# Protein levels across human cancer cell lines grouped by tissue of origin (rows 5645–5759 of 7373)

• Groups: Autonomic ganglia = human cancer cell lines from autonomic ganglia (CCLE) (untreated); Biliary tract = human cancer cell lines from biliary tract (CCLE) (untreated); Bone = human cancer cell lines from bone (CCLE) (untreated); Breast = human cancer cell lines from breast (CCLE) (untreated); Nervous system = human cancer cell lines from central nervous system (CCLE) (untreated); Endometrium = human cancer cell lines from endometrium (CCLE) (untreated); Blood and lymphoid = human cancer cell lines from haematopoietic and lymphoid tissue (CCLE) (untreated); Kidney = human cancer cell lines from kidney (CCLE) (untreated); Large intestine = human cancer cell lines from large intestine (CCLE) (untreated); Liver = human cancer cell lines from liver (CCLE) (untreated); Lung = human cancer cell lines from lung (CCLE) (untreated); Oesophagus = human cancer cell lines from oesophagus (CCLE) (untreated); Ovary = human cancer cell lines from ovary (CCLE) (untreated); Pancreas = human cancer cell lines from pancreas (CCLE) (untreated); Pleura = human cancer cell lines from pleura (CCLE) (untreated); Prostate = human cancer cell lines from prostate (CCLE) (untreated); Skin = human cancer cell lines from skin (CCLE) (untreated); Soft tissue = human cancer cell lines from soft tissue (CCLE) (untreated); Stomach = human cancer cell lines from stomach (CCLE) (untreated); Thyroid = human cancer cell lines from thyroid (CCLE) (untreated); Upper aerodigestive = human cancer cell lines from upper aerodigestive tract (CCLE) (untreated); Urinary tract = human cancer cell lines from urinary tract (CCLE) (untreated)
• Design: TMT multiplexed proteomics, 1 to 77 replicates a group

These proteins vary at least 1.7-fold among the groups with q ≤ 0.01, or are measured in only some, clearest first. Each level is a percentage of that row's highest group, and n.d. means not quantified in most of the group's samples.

symbol	description	Autonomic ganglia	Biliary tract	Bone	Breast	Nervous system	Endometrium	Blood and lymphoid	Kidney	Large intestine	Liver	Lung	Oesophagus	Ovary	Pancreas	Pleura	Prostate	Skin	Soft tissue	Stomach	Thyroid	Upper aerodigestive	Urinary tract
TMEM164	Transmembrane protein 164	n.d.	n.d.	33	67	79	41	31	43	43	100	50	49	74	77	92	61	80	n.d.	71	92	57	33
PITPNC1	Cytoplasmic phosphatidylinositol transfer protein 1	66	28	63	65	53	53	100	50	64	45	71	33	40	59	41	53	90	37	82	54	42	54
DENND10	DENN domain-containing protein 10	43	65	42	58	66	59	44	100	59	71	57	40	62	65	94	56	69	54	61	94	39	48
EXOC4	Exocyst complex component 4	60	65	46	71	81	50	56	70	74	56	61	60	63	58	83	46	67	61	78	100	52	59
TRIM14	Tripartite motif-containing protein 14	56	62	35	53	52	43	46	41	67	47	49	56	44	71	100	54	45	52	43	70	90	55
NLGN4X	Neuroligin-4, X-linked	n.d.	n.d.	100	n.d.	n.d.	n.d.	n.d.	n.d.	n.d.	n.d.	n.d.	n.d.	n.d.	n.d.	27	n.d.	n.d.	22	n.d.	n.d.	n.d.	n.d.
KCTD21	BTB/POZ domain-containing protein KCTD21	n.d.	n.d.	25	n.d.	38	35	27	n.d.	33	33	40	40	34	35	100	43	n.d.	34	24	51	34	30
ZNF639	Zinc finger protein 639	59	80	95	n.d.	54	100	78	n.d.	n.d.	n.d.	70	78	70	63	32	75	n.d.	71	70	43	86	64
DIAPH2	Protein diaphanous homolog 2	45	49	49	46	48	41	56	86	99	52	46	45	47	48	91	46	70	41	97	100	40	49
NUDT15	Nucleotide triphosphate diphosphatase NUDT15	100	35	59	53	36	63	74	41	85	47	48	36	55	47	42	32	71	67	52	33	32	54
NADK2	NAD kinase 2, mitochondrial	26	100	44	43	39	48	39	41	37	58	42	62	35	36	41	41	33	52	38	43	40	38
DDX59	Probable ATP-dependent RNA helicase DDX59	75	75	65	80	61	67	100	67	66	69	72	70	65	66	60	77	80	65	73	63	48	66
PUS7	Pseudouridylate synthase 7 homolog	42	100	35	43	44	41	63	50	56	65	53	52	42	48	51	49	60	60	59	51	39	40
HSPE1	10 kDa heat shock protein, mitochondrial	76	98	87	51	45	68	93	64	73	66	70	66	61	78	54	100	61	71	60	39	70	65
DTD1	D-aminoacyl-tRNA deacylase 1	75	39	26	32	41	44	35	49	37	35	41	42	37	34	77	49	47	42	25	100	27	46
PDE4A	3',5'-cyclic-AMP phosphodiesterase 4A	n.d.	n.d.	85	n.d.	n.d.	22	n.d.	51	n.d.	n.d.	n.d.	n.d.	n.d.	n.d.	100	n.d.	69	70	48	n.d.	n.d.	n.d.
UBE2C	Ubiquitin-conjugating enzyme E2 C	56	25	67	72	53	52	100	72	58	66	62	56	53	52	34	63	64	95	52	56	34	81
WDR47	WD repeat-containing protein 47	n.d.	58	100	57	83	55	48	80	47	39	50	52	64	39	43	61	66	60	46	43	84	60
IRF1	Interferon regulatory factor 1	n.d.	n.d.	n.d.	n.d.	n.d.	n.d.	n.d.	n.d.	n.d.	n.d.	n.d.	n.d.	52	n.d.	n.d.	n.d.	n.d.	n.d.	n.d.	43	100	n.d.
RNPC3	RNA-binding region-containing protein 3	100	71	99	64	64	79	86	58	68	69	74	98	73	76	64	77	67	74	62	45	90	81
RFX7	DNA-binding protein RFX7	80	70	67	58	49	93	100	57	64	53	63	82	75	56	40	68	69	94	51	43	84	86
FIS1	Mitochondrial fission 1 protein	80	66	65	70	77	77	47	67	83	59	68	67	80	71	64	100	88	61	61	53	68	50
FAM50A	Protein FAM50A	95	74	76	74	89	67	63	69	66	73	83	51	69	75	100	87	74	81	65	74	34	79
ZBTB43	Zinc finger and BTB domain-containing protein 43	100	56	74	55	56	81	56	36	46	56	57	98	62	66	50	78	58	74	61	56	74	78
PLEKHM2	Pleckstrin homology domain-containing family M member 2	63	59	80	69	87	74	62	79	55	58	63	64	70	62	100	46	91	75	60	92	70	69
HAUS5	HAUS augmin-like complex subunit 5	77	53	69	69	71	57	100	69	70	69	67	71	61	52	65	52	66	72	68	85	54	68
SLC27A4	Long-chain fatty acid transport protein 4	40	78	47	60	62	54	38	41	55	55	61	57	56	51	55	45	60	48	65	100	71	56
DIP2B	Disco-interacting protein 2 homolog B	47	66	51	82	84	51	76	98	75	72	65	72	52	75	85	72	100	55	70	74	78	67
VANGL2	Vang-like protein 2	n.d.	n.d.	n.d.	49	n.d.	n.d.	n.d.	n.d.	n.d.	n.d.	n.d.	n.d.	53	n.d.	96	n.d.	n.d.	n.d.	33	n.d.	100	n.d.
ISG20L2	Interferon-stimulated 20 kDa exonuclease-like 2	100	51	41	41	32	53	41	40	42	43	41	55	49	45	39	44	41	54	48	22	66	45
GRHPR	Glyoxylate reductase/hydroxypyruvate reductase	75	60	61	80	59	84	94	63	88	72	70	49	70	69	100	89	76	93	73	82	66	57
RNF40	E3 ubiquitin-protein ligase BRE1B	100	72	78	68	58	90	64	61	60	65	69	83	76	75	46	71	61	71	62	46	81	73
ENOX1	Ecto-NOX disulfide-thiol exchanger 1	50	48	78	58	46	71	100	37	63	60	55	64	60	49	50	91	62	67	55	n.d.	67	59
MARVELD1	MARVEL domain-containing protein 1	n.d.	24	n.d.	n.d.	67	n.d.	n.d.	n.d.	n.d.	n.d.	n.d.	n.d.	n.d.	n.d.	100	45	n.d.	n.d.	n.d.	55	62	n.d.
TFRC	Transferrin receptor protein 1	60	50	69	69	96	95	36	100	51	76	65	71	85	67	100	55	53	96	59	78	67	52
ARFIP1	Arfaptin-1	100	48	46	63	46	51	42	59	73	46	50	47	48	52	49	76	53	46	67	41	50	52
DTNA	Dystrobrevin alpha	40	100	73	76	96	41	52	52	45	94	71	50	58	49	58	100	55	79	42	67	50	72
NUDT3	Diphosphoinositol polyphosphate phosphohydrolase 1	66	76	62	79	50	84	100	73	71	63	74	55	59	66	66	49	88	83	66	64	50	52
GAB1	GRB2-associated-binding protein 1	79	34	87	86	56	100	85	66	70	70	54	76	71	52	25	88	71	57	77	62	54	69
FLT4	Vascular endothelial growth factor receptor 3	53	n.d.	n.d.	64	n.d.	n.d.	63	76	59	55	40	48	48	46	60	34	66	60	72	100	35	49
SARAF	Store-operated calcium entry-associated regulatory factor	82	100	47	54	64	56	33	58	42	56	53	55	48	54	28	30	61	43	51	50	52	58
HUWE1	E3 ubiquitin-protein ligase HUWE1	35	57	49	65	62	55	73	61	65	56	62	44	63	50	78	57	63	58	66	100	55	59
RICTOR	Rapamycin-insensitive companion of mTOR	37	65	58	67	73	46	69	76	69	65	72	73	57	73	100	69	66	49	67	86	69	66
RABL6	Rab-like protein 6	63	53	99	78	62	51	100	79	97	68	61	63	53	66	68	62	74	86	74	68	68	73
CPTP	Ceramide-1-phosphate transfer protein	100	n.d.	32	47	40	40	49	45	31	45	36	34	35	39	44	32	46	26	36	57	37	35
MADD	MAP kinase-activating death domain protein	47	44	70	76	58	36	74	50	72	53	58	62	45	70	100	59	70	60	75	77	51	62
BOD1L1	Biorientation of chromosomes in cell division protein 1-like 1	100	48	80	52	51	53	78	45	43	53	59	72	53	59	47	64	55	53	59	43	57	75
PAGR1	PAXIP1-associated glutamate-rich protein 1	59	41	100	63	50	62	87	47	66	59	57	69	55	73	32	88	61	58	53	27	67	68
RRP9	U3 small nucleolar RNA-interacting protein 2	39	65	61	60	63	88	48	49	64	79	66	71	62	62	100	71	66	78	61	85	67	63
PTDSS1	Phosphatidylserine synthase 1	35	39	38	50	73	35	33	47	38	46	48	46	48	47	58	50	57	43	50	100	62	41
AGK	Acylglycerol kinase, mitochondrial	100	81	84	57	63	62	52	49	55	60	66	53	55	60	51	87	79	61	43	53	64	52
NDN	Necdin	n.d.	n.d.	100	n.d.	27	n.d.	n.d.	36	n.d.	35	n.d.	n.d.	n.d.	n.d.	26	n.d.	n.d.	n.d.	n.d.	67	n.d.	n.d.
RPS26	Small ribosomal subunit protein eS26	34	61	54	65	76	50	63	93	67	64	64	61	67	62	98	49	74	78	81	100	64	61
PMF1-BGLAP	HCG2044777	54	n.d.	76	n.d.	47	66	100	n.d.	n.d.	53	n.d.	66	51	56	30	81	n.d.	46	n.d.	43	n.d.	59
MIGA1	Mitoguardin 1	52	97	63	55	95	68	40	82	58	75	80	73	89	100	62	80	82	61	58	75	71	86
MED21	Mediator of RNA polymerase II transcription subunit 21	72	34	100	41	50	85	50	37	48	53	65	71	55	51	39	75	46	70	52	34	77	67
NCOA3	Nuclear receptor coactivator 3	59	45	63	85	64	60	100	55	66	84	65	96	83	80	70	88	68	54	74	57	100	85
RBAK	RB-associated KRAB zinc finger protein	n.d.	n.d.	100	68	n.d.	n.d.	n.d.	47	76	74	70	92	n.d.	n.d.	n.d.	n.d.	n.d.	n.d.	n.d.	28	n.d.	57
RELB	Transcription factor RelB	76	39	42	56	43	48	95	86	46	44	57	50	52	49	100	42	58	43	62	54	60	58
RNF168	E3 ubiquitin-protein ligase RNF168	60	35	80	60	56	74	100	28	56	61	55	78	74	71	39	58	67	64	58	49	59	69
ARL6IP6	ADP-ribosylation factor-like protein 6-interacting protein 6	n.d.	80	69	69	78	89	51	75	59	97	77	80	78	81	56	61	71	100	58	62	92	96
FAHD2B	Oxaloacetate tautomerase FAHD2B, mitochondrial	51	83	54	45	51	52	83	39	59	55	64	44	50	58	100	44	78	55	55	43	62	46
PDE4D	3',5'-cyclic-AMP phosphodiesterase 4D	36	n.d.	29	40	78	45	33	69	86	58	69	38	33	89	60	60	84	97	57	100	36	37
PRMT5	Protein arginine N-methyltransferase 5	42	77	67	79	58	54	91	62	79	70	73	55	72	60	81	64	75	87	76	100	60	74
ADGRL3	Adhesion G protein-coupled receptor L3	67	n.d.	36	n.d.	n.d.	37	31	n.d.	34	n.d.	n.d.	100	48	n.d.	23	n.d.	n.d.	n.d.	n.d.	31	n.d.	n.d.
TAF4	Transcription initiation factor TFIID subunit 4	98	66	100	74	66	89	100	59	85	91	87	99	81	83	51	87	67	92	84	60	85	94
EIF3J	Eukaryotic translation initiation factor 3 subunit J	57	47	62	55	50	47	100	69	65	60	59	65	50	58	59	56	59	48	60	50	45	45
APOL3	Apolipoprotein L3	n.d.	n.d.	25	n.d.	n.d.	n.d.	n.d.	n.d.	n.d.	n.d.	n.d.	n.d.	n.d.	n.d.	100	n.d.	n.d.	n.d.	n.d.	57	n.d.	n.d.
ATP7A	Copper-transporting ATPase 1	92	99	100	66	86	68	52	59	60	66	63	67	46	55	38	59	81	50	67	59	53	56
HDAC1	Histone deacetylase 1	55	88	93	81	67	90	84	63	78	77	75	100	81	74	47	72	69	97	80	69	100	83
TBXAS1	Thromboxane-A synthase	28	n.d.	44	n.d.	n.d.	n.d.	94	n.d.	71	n.d.	n.d.	n.d.	50	n.d.	41	n.d.	n.d.	41	n.d.	100	n.d.	n.d.
CEACAM7	Cell adhesion molecule CEACAM7	23	n.d.	n.d.	n.d.	n.d.	n.d.	n.d.	n.d.	n.d.	n.d.	n.d.	n.d.	n.d.	n.d.	100	n.d.	n.d.	n.d.	n.d.	n.d.	n.d.	n.d.
DYNLL2	Dynein light chain 2, cytoplasmic	n.d.	100	34	55	61	52	41	35	64	42	44	48	45	48	47	73	46	36	48	54	52	48
MBIP	MAP3K12-binding inhibitory protein 1	68	41	100	47	54	74	50	41	49	49	57	65	59	54	41	85	48	53	41	41	55	59
CYP20A1	Cytochrome P450 20A1	46	60	45	67	79	63	44	69	78	100	67	61	74	76	68	48	68	66	65	100	63	66
POP7	Ribonuclease P protein subunit p20	99	61	100	59	43	53	52	47	62	55	59	54	59	59	49	56	59	60	66	38	51	58
TRMU	Mitochondrial tRNA-specific 2-thiouridylase 1	69	50	94	68	74	100	57	71	71	97	69	67	73	69	74	82	93	76	75	55	79	72
TMEM128	Transmembrane protein 128	n.d.	100	85	n.d.	67	59	31	55	n.d.	59	n.d.	46	n.d.	67	n.d.	n.d.	73	75	n.d.	82	n.d.	n.d.
PRPF40B	Pre-mRNA-processing factor 40 homolog B	62	76	83	48	46	72	36	41	38	38	57	47	66	42	32	100	52	45	41	46	42	74
MBTD1	MBT domain-containing protein 1	n.d.	100	68	62	34	72	55	46	65	61	50	60	54	53	22	39	45	63	67	n.d.	44	n.d.
IRF3	Interferon regulatory factor 3	64	51	67	79	49	58	100	80	66	72	61	57	59	60	77	54	56	67	70	82	53	60
ADGRE5	Adhesion G protein-coupled receptor E5	66	27	39	38	77	24	54	46	67	26	48	35	42	64	53	100	56	53	46	39	44	67
MAF1	Repressor of RNA polymerase III transcription MAF1 homolog	78	58	56	75	45	73	100	73	69	62	66	67	79	62	87	79	61	68	76	46	54	71
SCO1	Protein SCO1 homolog, mitochondrial	26	100	34	39	35	46	34	30	39	46	41	43	40	33	48	51	42	40	38	28	48	30
BECN1	Beclin-1	65	53	47	66	77	75	86	65	70	68	72	71	66	74	100	76	92	64	74	75	66	69
ATXN10	Ataxin-10	40	96	69	53	53	56	76	100	54	64	58	60	72	53	96	56	63	70	53	59	46	56
ZBTB14	Zinc finger and BTB domain-containing protein 14	77	76	96	80	66	87	100	57	72	78	74	91	78	69	52	77	64	72	72	72	87	82
TMEM167B	Protein kish-B	n.d.	n.d.	36	53	68	33	37	54	38	43	45	35	42	42	100	43	44	n.d.	43	51	61	59
SIRT1	NAD-dependent protein deacetylase sirtuin-1	67	94	100	64	56	94	85	62	71	72	72	58	71	66	54	91	50	72	66	41	50	83
GNB1L	Guanine nucleotide-binding protein subunit beta-like protein 1	81	33	87	65	61	63	95	68	79	66	56	68	61	48	63	60	65	54	57	100	52	64
VAMP7	Vesicle-associated membrane protein 7	47	87	44	62	100	57	46	78	49	55	62	55	53	52	67	49	72	52	63	75	70	68
DPP3	Dipeptidyl peptidase 3	56	69	55	87	55	49	100	78	77	69	63	53	63	68	84	57	58	51	82	63	63	53
CHMP6	Charged multivesicular body protein 6	75	100	74	83	100	50	46	95	57	60	62	53	59	65	70	56	70	72	75	75	80	65
SPOUT1	28S rRNA (uridine-N(3))-methyltransferase	81	47	90	56	47	67	68	40	65	72	66	100	51	55	58	44	62	61	56	47	97	60
MAN2C1	Alpha-mannosidase 2C1	68	37	69	53	64	34	70	82	62	56	60	55	63	61	63	43	68	52	63	100	46	56
PPP2R2D	Serine/threonine-protein phosphatase 2A 55 kDa regulatory subunit B delta isoform	81	n.d.	67	59	53	48	100	75	66	56	61	60	61	50	79	70	60	82	47	38	49	62
RNF7	RING-box protein 2	52	42	100	72	66	76	93	68	84	60	81	69	81	76	64	84	70	60	82	68	55	69
URI1	Unconventional prefoldin RPB5 interactor 1	80	52	73	64	53	62	100	72	70	49	57	60	50	64	55	62	60	70	87	49	45	47
MRPS14	Small ribosomal subunit protein uS14m	79	87	90	72	76	68	47	73	69	77	82	71	88	80	80	84	75	65	73	86	100	71
UBXN4	UBX domain-containing protein 4	66	80	74	64	83	90	56	77	67	75	72	78	88	83	68	73	61	95	63	69	100	76
AFDN	Afadin	41	100	64	65	47	81	42	62	74	91	58	80	65	70	40	70	46	45	58	52	72	59
BCR	Breakpoint cluster region protein	50	45	51	74	58	60	87	92	77	75	63	57	67	80	79	61	63	49	73	100	68	64
SLC25A19	Mitochondrial thiamine pyrophosphate carrier	75	98	48	59	60	63	80	42	68	64	78	51	76	62	100	66	62	47	65	63	60	59
PLXNA3	Plexin-A3	n.d.	59	92	86	100	51	33	75	57	78	63	66	36	54	40	56	42	82	64	n.d.	57	52
DDX52	Probable ATP-dependent RNA helicase DDX52	51	100	44	47	45	67	51	41	58	77	57	65	63	67	83	50	55	71	67	55	63	48
MED4	Mediator of RNA polymerase II transcription subunit 4	76	68	95	74	62	90	93	53	74	72	74	100	73	71	58	83	74	78	69	51	86	78
PARD3B	Partitioning defective 3 homolog B	n.d.	n.d.	87	51	72	53	26	59	55	62	48	52	68	42	100	71	47	29	60	55	35	34
TIMM13	Mitochondrial import inner membrane translocase subunit Tim13	76	64	90	66	55	65	91	44	73	79	73	71	76	62	46	100	74	66	71	48	54	71
POLD4	DNA polymerase delta subunit 4	72	94	31	71	50	48	100	83	66	71	72	90	73	75	60	77	65	61	88	65	80	78
ZFAND5	AN1-type zinc finger protein 5	78	31	49	62	64	41	88	50	55	64	58	52	46	62	53	100	75	44	56	56	56	66
REXO2	Oligoribonuclease, mitochondrial	61	26	59	46	46	53	65	57	61	50	59	34	57	52	100	74	57	53	54	74	37	51
TRIP13	Pachytene checkpoint protein 2 homolog	47	43	28	51	55	39	55	59	37	42	54	44	41	39	100	37	41	51	42	94	41	60
OSBPL9	Oxysterol-binding protein-related protein 9	50	59	71	80	88	81	62	100	65	68	75	83	86	70	81	56	82	80	69	100	77	78
SEPTIN7	Septin-7	100	48	40	47	47	33	52	57	38	39	42	37	45	43	47	39	51	45	44	42	37	49
RAB11FIP4	Rab11 family-interacting protein 4	n.d.	43	28	n.d.	34	61	38	39	58	47	42	55	57	55	30	58	33	26	100	48	n.d.	69